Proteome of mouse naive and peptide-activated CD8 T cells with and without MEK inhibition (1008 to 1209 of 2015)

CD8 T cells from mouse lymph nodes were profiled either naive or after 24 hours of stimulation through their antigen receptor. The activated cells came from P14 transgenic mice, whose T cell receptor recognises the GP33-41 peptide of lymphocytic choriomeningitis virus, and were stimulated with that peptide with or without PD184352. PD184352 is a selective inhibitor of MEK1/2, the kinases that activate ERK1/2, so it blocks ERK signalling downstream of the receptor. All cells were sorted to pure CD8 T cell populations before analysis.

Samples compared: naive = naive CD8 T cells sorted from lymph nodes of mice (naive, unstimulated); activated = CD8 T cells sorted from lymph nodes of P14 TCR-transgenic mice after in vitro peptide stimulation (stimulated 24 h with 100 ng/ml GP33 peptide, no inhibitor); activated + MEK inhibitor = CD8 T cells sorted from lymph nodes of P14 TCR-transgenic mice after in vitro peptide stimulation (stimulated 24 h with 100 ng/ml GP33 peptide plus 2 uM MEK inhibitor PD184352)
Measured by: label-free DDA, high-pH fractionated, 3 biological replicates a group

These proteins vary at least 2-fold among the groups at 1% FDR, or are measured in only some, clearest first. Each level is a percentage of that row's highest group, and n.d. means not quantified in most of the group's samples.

| gene name | naive | activated | activated + MEK inhibitor |
| --- | --- | --- | --- |
| Ccnl2 | 100 | 33 | 36 |
| Nudt21 | 31 | 79 | 100 |
| Mical1 | 100 | 41 | 47 |
| Itpa | 30 | 100 | 87 |
| Marchf5 | 30 | 100 | 48 |
| Preb | 100 | 46 | 38 |
| Unc45a | 36 | 93 | 100 |
| Acin1 | 100 | 37 | 44 |
| Pygb | 100 | 39 | 43 |
| Etf1 | 37 | 100 | 78 |
| Atp6v1e1 | 36 | 83 | 100 |
| Card11 | 100 | 37 | 43 |
| Rgs1 | n.d. | 100 | 25 |
| Kdm2a | 100 | 36 | 44 |
| Nup62 | 29 | 100 | 96 |
| Ablim1 | 68 | 39 | 100 |
| Heca | 100 | 29 | 38 |
| Synrg | 36 | 72 | 100 |
| Bclaf1 | 100 | 37 | 43 |
| Ikbkb | 100 | 43 | 43 |
| Arhgap27 | 100 | 43 | 35 |
| Zc3h13 | 100 | 48 | 36 |
| Was | 100 | 42 | 43 |
| Pecr | 36 | 100 | 99 |
| Golga5 | 26 | 95 | 100 |
| Srp19 | 25 | 94 | 100 |
| Otud6b | 34 | 100 | 48 |
| Bcl2l1 | n.d. | 100 | 33 |
| Scfd2 | 31 | 100 | 92 |
| Tomm40 | 36 | 100 | 90 |
| Gna13 | 100 | 48 | 40 |
| Daxx | 100 | 41 | 36 |
| Aldh7a1 | 31 | 100 | 80 |
| Rrp1b | 35 | 100 | 75 |
| Als2cl | 100 | 34 | 34 |
| Gramd2b | 100 | 35 | 61 |
| Znf622 | 39 | 100 | 80 |
| Stat3 | 41 | 64 | 100 |
| Il12rb1 | n.d. | 100 | 34 |
| Psmd12 | 43 | 100 | 95 |
| Bcat1 | n.d. | 100 | 37 |
| Steep1 | 100 | 34 | 38 |
| Gatad1 | 100 | 41 | 38 |
| Pdpr | 100 | 38 | 53 |
| R3hdm1 | 27 | 100 | 67 |
| Rpl6 | 100 | 69 | 37 |
| Dtd1 | 100 | 33 | 60 |
| Madd | 100 | 39 | 46 |
| Syne3 | 37 | 70 | 100 |
| Ubac2 | 100 | 21 | 25 |
| Hspa14 | 43 | 100 | 87 |
| Man2c1 | 100 | 36 | 39 |
| Rab6b | 100 | 39 | 36 |
| Nop9 | 100 | 63 | 38 |
| Clcc1 | 100 | 31 | 52 |
| Oxr1 | 100 | 38 | 65 |
| Myo1g | 100 | 56 | 42 |
| Rrad | 100 | 30 | 35 |
| Ptges2 | 37 | 100 | 93 |
| Capn1 | 100 | 42 | 51 |
| P4hb | 41 | 100 | 94 |
| Esyt1 | 100 | 44 | 49 |
| Rpl22l1 | 34 | 100 | 66 |
| Q8R3Y5 | 100 | 44 | 40 |
| Babam2 | 100 | 36 | 41 |
| Them4 | 100 | 33 | 47 |
| Scrn2 | 100 | 50 | 36 |
| Nup214 | 40 | 98 | 100 |
| Cd44 | n.d. | 100 | 48 |
| Bin1 | 100 | 33 | 42 |
| Cops6 | 36 | 100 | 82 |
| N4bp2 | 37 | 83 | 100 |
| Stam | 25 | 100 | 65 |
| Rab3gap2 | 34 | 100 | 88 |
| Coro2a | 34 | 100 | 88 |
| Rheb | 100 | 33 | 33 |
| Prmt1 | 37 | 100 | 82 |
| Ntaq1 | 100 | 38 | 43 |
| Itgb1bp1 | 100 | 33 | 40 |
| Rgs3 | 100 | 34 | 53 |
| Calcoco1 | n.d. | 36 | 100 |
| Dcaf13 | 32 | 100 | 58 |
| Itpr2 | 100 | 39 | 48 |
| Sp4 | 100 | 29 | 31 |
| Setx | 100 | 36 | 50 |
| Nudc | 45 | 100 | 100 |
| H2-Aa | 21 | 70 | 100 |
| Fastkd5 | 33 | 100 | 71 |
| Ivd | 100 | 39 | 42 |
| Abcd3 | 36 | 86 | 100 |
| Pnisr | 100 | 39 | 51 |
| Stip1 | 39 | 100 | 89 |
| Mocs3 | 100 | 63 | 35 |
| Tnip3 | n.d. | 35 | 100 |
| Ufl1 | 100 | 40 | 45 |
| Scaf1 | 100 | 47 | 34 |
| Arid5b | n.d. | 31 | 100 |
| Tubgcp3 | 100 | 42 | 41 |
| Arhgdib | 100 | 37 | 44 |
| Klf13 | 100 | 33 | 62 |
| Ets1 | 100 | 31 | 41 |
| Stim1 | 100 | 38 | 36 |
| Cpd | n.d. | 100 | 33 |
| Rab1a | 34 | 80 | 100 |
| Ssrp1 | 44 | 100 | 94 |
| Cwc25 | 100 | 33 | 42 |
| Rras2 | 100 | 34 | 50 |
| Tut1 | 42 | 100 | 63 |
| Cfap298 | 31 | 100 | 90 |
| Irf2bp2 | 31 | 81 | 100 |
| Clybl | 100 | 24 | 32 |
| Mccc2 | 100 | 41 | 58 |
| Mlec | 100 | 39 | 53 |
| Eif3l | 46 | 100 | 96 |
| Nadk2 | 100 | 45 | 39 |
| Arid4a | 100 | 40 | 48 |
| Flna | 100 | 46 | 52 |
| Ubap2l | 41 | 100 | 84 |
| Pom121 | 33 | 93 | 100 |
| Tmed10 | 43 | 92 | 100 |
| Mrps25 | 25 | 89 | 100 |
| Atxn1 | n.d. | 100 | 36 |
| Ppm1g | 100 | 50 | 44 |
| Ndufaf3 | 100 | 43 | 29 |
| Nop58 | 100 | 59 | 44 |
| Hsdl1 | 100 | 39 | 42 |
| Jade2 | 100 | 49 | 40 |
| Rbmxl1 | 100 | 28 | 30 |
| Uimc1 | 100 | 44 | 41 |
| Kpna1 | 34 | 91 | 100 |
| Ipo4 | 29 | 100 | 62 |
| Brd1 | 100 | 39 | 37 |
| Capns1 | 100 | 37 | 49 |
| Stxbp5 | 100 | 36 | 48 |
| Mars1 | 40 | 100 | 73 |
| Alyref | 33 | 93 | 100 |
| Txn | 42 | 100 | 81 |
| Exosc7 | 100 | 53 | 35 |
| Sap130 | 100 | 38 | 42 |
| Gls | 44 | 100 | 85 |
| Chd3 | 100 | 36 | 46 |
| Tcerg1 | 100 | 43 | 43 |
| Lsg1 | 42 | 100 | 84 |
| Sms | 30 | 100 | 62 |
| Rtcb | 46 | 100 | 100 |
| Mideas | 100 | 34 | 39 |
| Ivns1abp | n.d. | 100 | 47 |
| Msi2 | 37 | 83 | 100 |
| Cyth4 | 100 | 46 | 34 |
| Champ1 | 28 | 100 | 92 |
| Cnpy3 | 35 | 100 | 83 |
| Eef1g | 42 | 100 | 64 |
| Dnajc9 | 100 | 40 | 49 |
| Phb1 | 44 | 100 | 98 |
| Emg1 | 100 | 66 | 40 |
| Atg5 | 100 | 39 | 43 |
| Gstm1 | n.d. | 27 | 100 |
| Hsp90ab1 | 42 | 100 | 89 |
| Pcmt1 | 38 | 80 | 100 |
| Ppt1 | 100 | 26 | 42 |
| Fbxo3 | 100 | 49 | 35 |
| Mdp1 | 100 | 43 | 41 |
| Tdp1 | 42 | 100 | 89 |
| Stk4 | 100 | 43 | 50 |
| Mpst | 100 | 34 | 47 |
| Ppp1ca | 43 | 100 | 85 |
| Psmb8 | 100 | 39 | 36 |
| Bri3bp | 100 | 48 | 31 |
| Surf4 | 34 | 100 | 97 |
| Tnfrsf9 | n.d. | 100 | 27 |
| Sugt1 | 33 | 100 | 97 |
| Q5XFZ0 | 100 | 38 | n.d. |
| Cops5 | 42 | 88 | 100 |
| Glipr2 | 100 | 35 | 44 |
| Get3 | 41 | 90 | 100 |
| Clptm1 | 32 | 96 | 100 |
| Pgrmc2 | 39 | 100 | 75 |
| Ehmt2 | 32 | 100 | 97 |
| Tnfrsf18 | n.d. | 100 | 36 |
| Pakap | 100 | 30 | 39 |
| Def6 | 100 | 44 | 51 |
| Asrgl1 | 100 | 41 | 47 |
| Gpr132 | n.d. | 100 | 32 |
| Mtap | 38 | 100 | 99 |
| Ccdc25 | 38 | 100 | 100 |
| Rab21 | 100 | 40 | 37 |
| Peli1 | 100 | 31 | 29 |
| Psmb5 | n.d. | 100 | 26 |
| Sec61g | n.d. | 15 | 100 |
| Mrpl9 | 100 | 32 | 30 |
| Pdcd10 | 100 | 38 | 34 |
| Rab8b | 42 | 100 | 99 |
| Dnttip1 | 100 | 41 | 47 |
| Ttc33 | 100 | 41 | 40 |
| Ech1 | 100 | 32 | 51 |
| Bccip | 43 | 100 | 91 |
| Nudt3 | 100 | 51 | 29 |
| Cbr1 | 100 | 45 | 61 |
| Elk4 | n.d. | 29 | 100 |
| Mettl13 | 41 | 100 | 67 |
| Ubr5 | 46 | 100 | 85 |
| Prdx4 | 30 | 93 | 100 |